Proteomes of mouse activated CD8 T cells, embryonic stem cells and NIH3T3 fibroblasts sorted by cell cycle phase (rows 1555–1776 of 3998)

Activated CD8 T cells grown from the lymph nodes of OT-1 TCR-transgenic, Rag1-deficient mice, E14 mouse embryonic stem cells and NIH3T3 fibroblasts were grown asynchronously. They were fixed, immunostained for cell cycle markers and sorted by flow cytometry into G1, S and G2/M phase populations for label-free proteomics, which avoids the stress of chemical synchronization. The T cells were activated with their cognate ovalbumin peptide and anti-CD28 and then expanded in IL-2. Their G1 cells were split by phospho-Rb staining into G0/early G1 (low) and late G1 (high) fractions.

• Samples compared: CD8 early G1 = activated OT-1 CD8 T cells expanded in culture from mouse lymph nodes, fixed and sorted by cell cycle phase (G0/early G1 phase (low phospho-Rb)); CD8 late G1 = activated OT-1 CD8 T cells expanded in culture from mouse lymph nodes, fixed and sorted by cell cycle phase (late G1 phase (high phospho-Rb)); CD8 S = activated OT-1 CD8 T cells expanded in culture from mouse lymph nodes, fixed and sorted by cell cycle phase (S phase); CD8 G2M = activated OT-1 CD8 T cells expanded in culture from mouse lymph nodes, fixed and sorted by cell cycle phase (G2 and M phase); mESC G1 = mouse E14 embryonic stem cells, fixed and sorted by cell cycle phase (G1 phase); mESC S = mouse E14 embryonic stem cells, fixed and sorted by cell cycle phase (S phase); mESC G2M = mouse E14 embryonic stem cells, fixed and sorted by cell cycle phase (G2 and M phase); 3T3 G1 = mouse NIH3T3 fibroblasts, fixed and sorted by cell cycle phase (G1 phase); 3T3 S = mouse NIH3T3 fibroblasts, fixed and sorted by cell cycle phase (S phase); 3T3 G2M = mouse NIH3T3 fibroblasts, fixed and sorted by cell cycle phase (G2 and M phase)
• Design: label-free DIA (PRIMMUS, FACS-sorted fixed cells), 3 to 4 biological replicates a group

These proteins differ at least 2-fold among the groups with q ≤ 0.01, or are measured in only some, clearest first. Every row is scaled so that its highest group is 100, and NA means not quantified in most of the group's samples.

gene	protein name	CD8 early G1	CD8 late G1	CD8 S	CD8 G2M	mESC G1	mESC S	mESC G2M	3T3 G1	3T3 S	3T3 G2M
Brms1	Breast cancer metastasis-suppressor 1 homolog	87	100	86	82	70	90	80	NA	NA	31
Gbf1	Golgi-specific brefeldin A-resistance guanine nucleotide exchange factor 1	59	55	55	56	39	40	45	100	87	97
Trerf1	Transcriptional-regulating factor 1	31	30	25	28	100	93	81	NA	NA	79
Prrc1	Protein PRRC1	92	98	93	82	42	33	28	99	100	91
Myd88	Myeloid differentiation primary response protein MyD88	100	94	85	91	22	41	26	63	56	58
N4bp1	NEDD4-binding protein 1	47	41	38	38	98	100	96	48	45	44
Dync1i2	Cytoplasmic dynein 1 intermediate chain 2	60	60	58	61	54	51	44	100	100	97
Brat1	Integrator complex assembly factor BRAT1	84	88	89	88	97	81	100	42	44	51
Memo1	Protein MEMO1	99	95	94	92	42	37	42	100	99	98
Homer1	Homer protein homolog 1	28	22	NA	27	54	52	50	99	99	100
Tln1	Talin-1	99	95	93	93	33	34	36	92	94	100
Tmsb4x	Thymosin beta-4	95	68	58	100	14	13	4	14	15	13
Tcf20	Transcription factor 20	45	47	47	50	94	100	95	74	82	81
Cryab	Alpha-crystallin B chain	NA	NA	NA	NA	NA	21	27	93	100	84
Tmem11	Transmembrane protein 11, mitochondrial	31	32	32	32	87	88	100	72	63	73
Ndufa9	NADH dehydrogenase [ubiquinone] 1 alpha subcomplex subunit 9, mitochondrial	100	90	92	91	69	71	76	32	32	30
Rasa2	Ras GTPase-activating protein 2	93	95	94	100	21	NA	27	47	36	38
Pign	GPI ethanolamine phosphate transferase 1	37	35	30	35	NA	NA	NA	100	84	89
Trmt1l	tRNA (guanine(27)-N(2))-dimethyltransferase	100	91	87	88	46	41	46	62	62	61
Rcc1	Regulator of chromosome condensation	87	83	84	89	98	98	100	38	42	40
Niban1	Protein Niban 1	100	85	80	79	17	21	14	NA	NA	NA
Fgfr1op2	FGFR1 oncogene partner 2 homolog	96	96	98	100	NA	26	28	40	51	51
Psmb8	Proteasome subunit beta type-8	100	100	100	97	12	NA	NA	NA	18	NA
Txn	Thioredoxin	50	46	44	41	29	31	30	94	100	85
Fads1	Acyl-CoA (8-3)-desaturase	38	47	46	47	41	45	34	100	99	100
H2ax	Histone H2AX	100	94	89	97	40	35	35	28	30	34
Hsd17b7	3-keto-steroid reductase/17-beta-hydroxysteroid dehydrogenase 7	85	83	80	85	NA	34	37	92	96	100
Pld3	5'-3' exonuclease PLD3	100	71	72	78	28	27	32	21	19	18
Jmjd1c	Probable JmjC domain-containing histone demethylation protein 2C	35	35	33	32	91	92	100	33	38	40
Carnmt1	Carnosine N-methyltransferase	52	55	53	56	85	93	100	39	40	41
Fanci	Fanconi anemia group I protein homolog	50	60	64	62	100	91	94	34	34	38
Ric8b	Chaperone Ric-8B	NA	NA	18	28	89	100	89	44	51	42
Fbxo42	F-box only protein 42	26	54	45	45	99	98	100	NA	71	NA
Ccdc61	Centrosomal protein CCDC61	24	39	22	27	73	65	63	65	88	100
Arrb1	Beta-arrestin-1	100	73	72	70	NA	NA	NA	37	41	39
Sik3	Serine/threonine-protein kinase SIK3	42	44	40	44	43	37	37	97	94	100
Rpusd3	Mitochondrial mRNA pseudouridine synthase Rpusd3	59	44	59	52	100	86	91	41	20	42
Map2k4	Dual specificity mitogen-activated protein kinase kinase 4	86	76	79	77	36	45	44	96	100	99
Fam210a	Protein FAM210A	18	23	26	26	NA	15	26	76	100	76
Cenpc	Centromere protein C	90	89	100	99	72	80	71	40	60	64
L3mbtl2	Lethal(3)malignant brain tumor-like protein 2	31	34	36	38	92	100	95	29	24	29
Dhrs7b	Dehydrogenase/reductase SDR family member 7B	33	29	29	30	100	92	81	65	58	66
Aars2	Alanine--tRNA ligase, mitochondrial	31	30	31	33	96	100	93	64	59	75
Arhgap19	Rho GTPase-activating protein 19	NA	27	67	93	71	77	100	NA	NA	50
Rab2a	Ras-related protein Rab-2A	79	75	74	76	38	37	37	93	100	89
Hemk2	Methyltransferase HEMK2	39	38	40	42	37	39	54	93	100	87
Ptms	Parathymosin	57	49	49	49	20	15	18	98	100	83
Pi4k2b	Phosphatidylinositol 4-kinase type 2-beta	36	47	48	46	71	77	84	93	97	100
Emc8	ER membrane protein complex subunit 8	46	49	50	50	91	100	87	45	49	43
Rcn1	Reticulocalbin-1	15	15	15	15	17	17	16	96	100	77
Anp32a	Acidic leucine-rich nuclear phosphoprotein 32 family member A	100	96	88	87	43	55	50	43	45	45
Atp6ap2	Renin receptor	75	77	78	73	100	92	94	38	37	42
Braf	Serine/threonine-protein kinase B-raf	32	31	40	41	86	83	100	92	69	73
Mastl	Serine/threonine-protein kinase greatwall	24	38	45	50	81	65	100	59	70	87
Ggps1	Geranylgeranyl pyrophosphate synthase	51	47	41	40	35	35	41	77	88	100
Fam168a	Protein FAM168A	28	NA	24	25	58	46	53	100	94	86
Nudt4	Diphosphoinositol polyphosphate phosphohydrolase 2	21	26	35	32	99	100	78	57	58	54
Ppp3r1	Calcineurin subunit B type 1	27	24	22	21	32	22	19	100	97	79
Ddx11	ATP-dependent DNA helicase DDX11	31	37	40	44	94	97	100	54	49	58
Jup	Junction plakoglobin	36	31	26	23	100	100	100	30	29	28
Lrch4	Leucine-rich repeat and calponin homology domain-containing protein 4	100	97	95	97	55	54	47	28	32	26
Cpne2	Copine-2	17	NA	44	20	NA	NA	NA	92	94	100
Dars2	Aspartate--tRNA ligase, mitochondrial	42	37	39	36	80	89	100	52	48	53
Usp40	Ubiquitin carboxyl-terminal hydrolase 40	NA	22	NA	21	44	NA	39	92	89	100
Ppp2r2d	Serine/threonine-protein phosphatase 2A 55 kDa regulatory subunit B delta isoform	41	43	46	50	91	98	100	41	35	41
Mgat2	Alpha-1,6-mannosyl-glycoprotein 2-beta-N-acetylglucosaminyltransferase	100	92	93	91	39	40	41	95	93	95
Dock2	Dedicator of cytokinesis protein 2	100	89	85	88	NA	22	12	NA	39	NA
Ncoa2	Nuclear receptor coactivator 2	100	94	93	96	53	40	24	85	91	83
Pafah1b3	Platelet-activating factor acetylhydrolase IB subunit alpha1	43	34	36	29	54	52	56	97	96	100
Psma6	Proteasome subunit alpha type-6	100	92	91	87	50	55	54	49	45	44
Acsl1	Long-chain-fatty-acid--CoA ligase 1	36	41	41	37	66	58	70	93	100	98
Fkbp9	Peptidyl-prolyl cis-trans isomerase FKBP9	NA	NA	NA	NA	17	18	19	98	100	88
Lrrc47	Leucine-rich repeat-containing protein 47	85	83	82	81	89	94	100	47	46	46
Apex2	DNA-(apurinic or apyrimidinic site) endonuclease 2	75	79	94	100	60	72	73	NA	NA	25
Atp6v0a1	V-type proton ATPase 116 kDa subunit a 1	38	28	30	28	70	69	75	100	91	99
Rnf216	E3 ubiquitin-protein ligase RNF216	16	15	19	18	94	96	100	NA	NA	58
Ddi2	Protein DDI1 homolog 2	52	55	53	53	90	95	100	42	44	42
Nfatc1	Nuclear factor of activated T-cells, cytoplasmic 1	100	99	93	96	NA	NA	NA	33	40	36
Pik3cb	Phosphatidylinositol 4,5-bisphosphate 3-kinase catalytic subunit beta isoform	NA	NA	NA	NA	27	43	43	90	100	97
Lyrm4	LYR motif-containing protein 4	30	26	29	30	58	57	52	94	100	90
Fam118a	Protein FAM118A	33	32	44	33	70	80	100	67	60	71
Mrps24	Small ribosomal subunit protein uS3m	39	35	47	36	100	77	90	56	54	57
Mob3a	MOB kinase activator 3A	94	95	98	100	NA	19	17	49	43	24
Noc4l	Nucleolar complex protein 4 homolog	85	95	92	90	70	71	100	45	40	46
Sdf2	Stromal cell-derived factor 2	10	16	8	11	19	19	18	88	100	80
Kif21b	Kinesin-like protein KIF21B	100	93	89	98	31	30	29	92	80	66
Ppp4r1	Serine/threonine-protein phosphatase 4 regulatory subunit 1	42	43	44	40	80	85	72	99	94	100
Sgo1	Shugoshin 1	20	29	85	100	45	50	85	NA	40	48
Zmiz2	Zinc finger MIZ domain-containing protein 2	96	94	100	96	73	71	78	40	41	42
Hcfc1	Host cell factor 1	100	97	97	97	82	81	90	49	47	49
Psap	Prosaposin	13	NA	NA	17	43	38	37	97	100	93
Rpa1	Replication protein A 70 kDa DNA-binding subunit	84	98	100	92	89	91	88	35	41	40
Atg2a	Autophagy-related protein 2 homolog A	37	34	35	37	87	91	100	39	34	39
Ap2s1	AP-2 complex subunit sigma	41	39	37	36	70	68	66	100	85	89
Polr2l	DNA-directed RNA polymerases I, II, and III subunit RPABC5	64	68	66	64	95	99	100	45	45	46
Il1rap	Interleukin-1 receptor accessory protein	36	28	32	35	NA	NA	NA	100	97	98
Ndufs7	NADH dehydrogenase [ubiquinone] iron-sulfur protein 7, mitochondrial	75	71	71	71	99	100	79	29	31	29
Tpst1	Protein-tyrosine sulfotransferase 1	NA	33	35	34	64	73	82	89	91	100
Sp2	Transcription factor Sp2	79	89	100	96	41	49	57	27	45	42
Qki	KH domain-containing RNA-binding protein QKI	46	53	56	53	100	89	100	96	96	96
Arhgap29	Rho GTPase-activating protein 29	NA	NA	NA	NA	31	26	33	89	93	100
Ncapd2	Condensin complex subunit 1	84	92	93	100	59	54	60	43	38	46
Hk2	Hexokinase-2	59	56	54	56	100	98	98	31	31	33
Tbc1d9b	TBC1 domain family member 9B	83	71	71	71	NA	NA	29	100	81	86
Dnmbp	Dynamin-binding protein	63	57	61	61	30	30	36	100	98	87
Nrbf2	Nuclear receptor-binding factor 2	30	26	27	27	62	62	50	91	100	76
Mcm5	DNA replication licensing factor MCM5	85	100	96	89	71	75	84	38	43	41
Bard1	BRCA1-associated RING domain protein 1	24	57	86	82	45	78	100	NA	43	47
Rrp9	U3 small nucleolar RNA-interacting protein 2	57	61	56	55	97	100	98	43	49	43
Nop53	Ribosome biogenesis protein NOP53	39	46	46	44	82	100	87	58	67	64
Ccdc134	Coiled-coil domain-containing protein 134	84	86	86	89	NA	NA	31	92	100	95
Znf281	Zinc finger protein 281	37	39	34	36	100	100	94	53	58	54
Vac14	Protein VAC14 homolog	100	97	98	96	84	83	97	40	40	40
Ska1	SKA complex subunit 1	NA	52	75	100	89	74	89	28	36	63
Exosc5	Exosome complex component RRP46	98	100	98	100	69	70	71	39	40	41
Taf1b	TATA box-binding protein-associated factor RNA polymerase I subunit B	55	57	52	53	96	100	91	35	29	32
Pisd	Phosphatidylserine decarboxylase proenzyme, mitochondrial	51	57	54	51	100	82	88	40	43	39
Furin	Furin	NA	22	23	20	NA	NA	NA	79	100	75
Mdp1	Magnesium-dependent phosphatase 1	100	93	84	86	33	34	35	51	46	45
Kif13a	Kinesin-like protein KIF13A	22	19	NA	19	72	78	100	59	82	74
Tmem106b	Transmembrane protein 106B	37	30	35	29	NA	NA	NA	95	100	98
Lasp1	LIM and SH3 domain protein 1	38	33	30	31	44	41	38	78	100	90
Rad51ap1	RAD51-associated protein 1	58	88	100	93	52	50	45	31	46	41
Coasy	Bifunctional coenzyme A synthase	100	89	87	89	43	45	48	83	74	83
Tmed1	Transmembrane emp24 domain-containing protein 1	30	34	35	38	93	77	69	100	91	95
Nol7	U3 small nucleolar RNA-associated protein NOL7	82	95	97	100	54	59	53	42	46	42
Kif3a	Kinesin-like protein KIF3A	46	39	28	27	62	57	63	90	100	94
Arpc5l	Actin-related protein 2/3 complex subunit 5-like protein	100	95	95	95	36	37	42	38	40	36
Ap3s1	AP-3 complex subunit sigma-1	70	63	63	62	45	44	45	100	93	92
Dxo	Decapping and exoribonuclease protein	39	37	41	41	94	100	97	36	38	42
Tatdn1	Deoxyribonuclease TATDN1	43	39	43	40	NA	NA	40	99	89	100
Dgka	Diacylglycerol kinase alpha	100	79	81	82	19	NA	32	32	21	30
Dglucy	D-glutamate cyclase, mitochondrial	100	56	55	59	17	27	15	34	31	32
Strn3	Striatin-3	41	38	38	39	58	54	55	100	93	98
Sh3d19	SH3 domain-containing protein 19	NA	NA	NA	NA	35	37	33	99	100	94
Bin3	Bridging integrator 3	30	32	48	40	42	NA	23	93	100	86
Kdm4c	Lysine-specific demethylase 4C	52	46	48	48	90	88	100	29	36	23
Ehbp1	EH domain-binding protein 1	NA	33	23	NA	54	61	60	93	100	97
Xrn1	5'-3' exoribonuclease 1	100	94	93	95	47	46	45	61	61	60
Kifc1	Kinesin-like protein KIFC1	28	37	75	100	47	63	85	20	29	54
Tspo	Translocator protein	24	22	23	21	17	21	9	100	95	67
Snx21	Sorting nexin-21	24	18	19	20	100	NA	NA	NA	NA	NA
Actn4	Alpha-actinin-4	50	50	49	49	57	60	57	98	100	98
Magi3	Membrane-associated guanylate kinase, WW and PDZ domain-containing protein 3	79	NA	46	30	NA	NA	19	90	99	100
Pik3r2	Phosphatidylinositol 3-kinase regulatory subunit beta	31	32	33	33	72	76	71	100	86	70
Snx15	Sorting nexin-15	44	41	44	45	33	39	35	87	99	100
Cuta	Protein CutA	13	NA	9	10	28	26	30	86	100	79
Sar1b	Small COPII coat GTPase SAR1B	100	92	91	89	32	34	35	88	81	86
Rnf135	E3 ubiquitin-protein ligase RNF135	51	35	26	28	NA	NA	NA	88	100	86
Cnnm3	Metal transporter CNNM3	64	77	77	76	88	89	100	40	40	40
Trps1	Zinc finger transcription factor Trps1	32	35	32	27	47	38	39	100	91	83
Tial1	Nucleolysin TIAR	97	94	98	100	37	43	51	39	47	45
Acox3	Peroxisomal acyl-coenzyme A oxidase 3	100	63	64	67	31	NA	29	69	63	64
Tdp2	Tyrosyl-DNA phosphodiesterase 2	68	93	100	94	83	76	88	35	46	43
Oard1	ADP-ribose glycohydrolase OARD1	37	36	37	36	94	100	92	37	40	39
Gbp2	Guanylate-binding protein 2	100	89	87	82	NA	NA	NA	24	20	19
Syap1	Synapse-associated protein 1	70	57	60	57	30	31	32	100	100	93
Tent4b	Terminal nucleotidyltransferase 4B	82	100	98	98	72	66	71	42	36	41
Slc4a7	Sodium bicarbonate cotransporter 3	40	47	45	46	64	77	76	85	100	98
Kif4	Chromosome-associated kinesin KIF4	64	79	88	100	38	43	44	29	30	38
Stag2	Cohesin subunit SA-2	85	89	94	100	40	35	34	45	42	46
Relch	RAB11-binding protein RELCH	37	36	34	35	76	75	71	98	100	90
B4galt7	Beta-1,4-galactosyltransferase 7	100	87	83	89	36	38	45	59	68	65
Rybp	RING1 and YY1-binding protein	28	30	28	29	85	100	87	41	38	32
Sidt2	SID1 transmembrane family member 2	100	76	75	73	NA	NA	NA	8	25	30
Usp47	Ubiquitin carboxyl-terminal hydrolase 47	64	64	60	62	40	43	41	100	88	95
Abi1	Abl interactor 1	100	91	88	88	38	37	36	78	78	76
Arhgap1	Rho GTPase-activating protein 1	100	92	92	94	45	44	46	67	67	64
Hrob	Homologous recombination OB-fold protein	22	30	38	39	100	86	91	52	47	51
Tax1bp3	Tax1-binding protein 3	16	14	16	15	NA	NA	NA	69	100	72
Arpin	Arpin	NA	NA	NA	NA	39	31	27	97	100	95
Ddx49	Probable ATP-dependent RNA helicase DDX49	68	83	85	84	89	95	100	43	43	44
Igf2bp1	Insulin-like growth factor 2 mRNA-binding protein 1	NA	NA	NA	NA	98	100	100	31	37	35
Col1a2	Collagen alpha-2(I) chain	NA	NA	NA	5	NA	NA	34	100	90	84
Itm2c	Integral membrane protein 2C	100	60	53	56	NA	31	NA	89	96	90
Ndufb3	NADH dehydrogenase [ubiquinone] 1 beta subcomplex subunit 3	100	91	94	95	85	85	84	32	28	30
Ccdc47	PAT complex subunit CCDC47	100	95	93	94	51	50	47	96	96	90
Spout1	28S rRNA (uridine-N(3))-methyltransferase	69	78	75	74	87	100	99	39	37	37
Ampd3	AMP deaminase 3	NA	NA	NA	NA	27	29	36	100	93	93
G3bp2	Ras GTPase-activating protein-binding protein 2	22	28	27	27	86	90	100	31	36	33
Mex3d	RNA-binding protein MEX3D	21	24	24	29	90	87	82	100	92	87
Wipf1	WAS/WASL-interacting protein family member 1	100	98	94	97	NA	NA	NA	27	27	25
Tbc1d24	TBC1 domain family member 24	NA	NA	NA	NA	38	43	52	100	93	94
Txnrd3	Thioredoxin reductase 3	30	31	27	29	76	74	62	87	100	79
Pdhb	Pyruvate dehydrogenase E1 component subunit beta, mitochondrial	50	47	46	45	87	89	100	61	64	61
Gmppa	Mannose-1-phosphate guanylyltransferase regulatory subunit alpha	100	94	90	90	55	57	76	47	42	46
Pomt1	Protein O-mannosyl-transferase 1	20	NA	NA	NA	86	80	100	81	67	65
Sec22b	Vesicle-trafficking protein SEC22b	97	88	86	87	41	48	51	97	100	94
Npc1	NPC intracellular cholesterol transporter 1	100	78	85	89	23	34	46	44	51	50
Als2	Alsin	55	43	41	42	95	91	100	34	34	39
Hs2st1	Heparan sulfate 2-O-sulfotransferase 1	39	37	30	34	38	40	33	100	98	88
Sec23b	Protein transport protein Sec23B	97	96	97	100	41	44	44	79	77	81
Pak3	Serine/threonine-protein kinase PAK 3	100	99	84	28	13	12	12	17	20	17
Dnajc15	DnaJ homolog subfamily C member 15	75	95	93	100	36	30	24	38	48	41
Ap1m1	AP-1 complex subunit mu-1	100	90	90	91	39	34	41	56	46	52
Rrp7a	Ribosomal RNA-processing protein 7 homolog A	81	85	82	85	100	80	86	44	47	45
Ap1s2	AP-1 complex subunit sigma-2	100	95	88	100	NA	32	40	NA	NA	NA
Lrrc8d	Volume-regulated anion channel subunit LRRC8D	100	82	83	84	NA	NA	43	NA	NA	21
Ctla4	Cytotoxic T-lymphocyte protein 4	100	29	28	17	NA	NA	NA	NA	NA	NA
Asf1b	Histone chaperone ASF1B	61	91	99	100	32	33	37	30	45	46
Bad	Bcl2-associated agonist of cell death	25	29	29	28	NA	59	34	99	100	71
Ccdc117	Coiled-coil domain-containing protein 117	37	48	43	41	96	100	92	39	46	41
Htra2	Serine protease HTRA2, mitochondrial	42	40	40	41	60	64	58	100	82	84
Orc5	Origin recognition complex subunit 5	43	46	47	46	100	77	84	27	23	24
Pdlim1	PDZ and LIM domain protein 1	57	64	62	61	29	28	28	74	100	87
Lpin1	Phosphatidate phosphatase LPIN1	100	51	57	54	NA	NA	33	NA	NA	NA
Lrrc20	Leucine-rich repeat-containing protein 20	89	100	90	91	32	28	29	76	84	90
Adi1	Acireductone dioxygenase	21	22	22	22	88	96	100	76	79	64
Psmb4	Proteasome subunit beta type-4	100	94	90	90	45	49	53	51	47	45
Daam1	Disheveled-associated activator of morphogenesis 1	37	30	30	36	43	42	48	86	100	92
Pold3	DNA polymerase delta subunit 3	77	92	94	88	100	91	89	41	41	41
Casp3	Caspase-3	69	63	65	63	33	34	35	91	100	99
Cdc42	Cell division control protein 42 homolog	100	87	94	88	33	31	26	51	51	54
Mthfd2	Bifunctional methylenetetrahydrofolate dehydrogenase/cyclohydrolase, mitochondrial	59	63	63	65	47	43	37	82	100	87
Arl1	ADP-ribosylation factor-like protein 1	34	30	29	30	48	48	43	100	76	81
H2bc3	Histone H2B type 1-B	91	92	87	100	44	43	41	31	37	43
Pwwp3a	PWWP domain-containing DNA repair factor 3A	24	33	40	38	92	100	91	26	25	28
Gfm2	Ribosome-releasing factor 2, mitochondrial	48	39	38	40	100	88	98	47	47	50
Rbpj	Recombining binding protein suppressor of hairless	48	42	41	41	89	100	100	30	28	30
Entpd5	Ectonucleoside triphosphate diphosphohydrolase 5	93	95	100	90	NA	NA	NA	33	34	23
Rras2	Ras-related protein R-Ras2	96	99	100	97	34	31	34	60	62	58
Nme2	Nucleoside diphosphate kinase B	27	26	26	27	40	44	50	94	100	94